== Water-soluble metabolites (negative-mode HILIC) in wild-type and glioblastoma-mutant human iPSC-derived brain organoids at 1 and 4 months ==

Brain organoids were grown from human iPSCs that were either unedited or CRISPR-edited to lack PTEN and TP53 (PT), these plus CDKN2A and CDKN2B (PTCC), or these plus the RAS inhibitor NF1 (PTN), which together model common glioblastoma genotypes. Whole organoids were harvested at 1 and 4 months. Polar metabolites such as sugar phosphates, nucleotides, amino acids and organic acids were measured by HILIC LC-MS in negative ion mode.

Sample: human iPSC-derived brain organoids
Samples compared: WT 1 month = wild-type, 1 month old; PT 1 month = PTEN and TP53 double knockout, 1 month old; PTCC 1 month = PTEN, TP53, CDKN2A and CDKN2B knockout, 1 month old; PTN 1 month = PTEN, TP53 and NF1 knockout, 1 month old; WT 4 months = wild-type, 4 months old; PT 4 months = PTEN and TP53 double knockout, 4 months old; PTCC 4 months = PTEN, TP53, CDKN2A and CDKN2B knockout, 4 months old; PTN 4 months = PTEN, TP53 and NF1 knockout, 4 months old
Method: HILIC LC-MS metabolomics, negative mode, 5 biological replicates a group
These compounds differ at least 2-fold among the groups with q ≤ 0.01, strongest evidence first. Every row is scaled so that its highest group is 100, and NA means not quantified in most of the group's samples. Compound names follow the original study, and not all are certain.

compound,WT 1 month,PT 1 month,PTCC 1 month,PTN 1 month,WT 4 months,PT 4 months,PTCC 4 months,PTN 4 months
Hypotaurine,<1,2,1,1,98,69,100,36
GMP,4,22,16,9,31,20,39,100
Glycerol 3-phosphate,8,18,16,14,40,75,92,100
Xanthine,3,6,9,4,23,63,65,100
Glutathione,12,13,8,10,100,53,56,68
Glutamic acid,22,16,10,20,100,36,61,60
Glutathione disulfide,15,22,9,11,100,49,51,51
Sedoheptulose 7-phosphate,15,31,21,9,18,51,100,68
Inosine,4,15,8,12,100,22,50,67
IMP,12,23,27,11,44,46,92,100
Uridine,15,18,30,24,100,37,97,80
"Fructose 1,6-bisphosphate",4,100,56,17,37,57,60,50
Ribose 5-phosphate,23,64,39,32,62,52,100,88
Dihydroxyacetone phosphate,24,100,70,43,84,57,78,81
Gluconic acid,17,22,29,19,20,24,32,100
Malic acid,55,33,21,41,92,48,56,100
myo-Inositol,62,57,34,37,100,27,42,47
Fumaric acid,54,47,25,48,86,50,61,100
cis-Aconitic acid,34,51,32,70,100,37,70,74
Lactic acid,39,84,100,59,19,43,72,71
Citric acid,36,24,22,30,100,42,59,84
UMP,32,51,40,29,100,43,53,89
N-Carbamoylaspartic acid,67,39,37,37,100,66,98,69
3-Phosphoglyceric acid,52,68,48,71,100,31,43,51
Alanine,61,74,100,59,62,47,97,88

Glycerol 3-phosphate, the backbone for glycerolipid and phospholipid synthesis, is higher in all three mutant genotypes than in wild type at 4 months. Hypotaurine rises steeply between 1 and 4 months in every genotype. Glutathione, its disulfide and glutamate are highest in 4-month wild-type organoids. Mutant lines are derived from edited clones, and PTN cultures alone were briefly exposed to GSK3 and MEK inhibitors early in differentiation.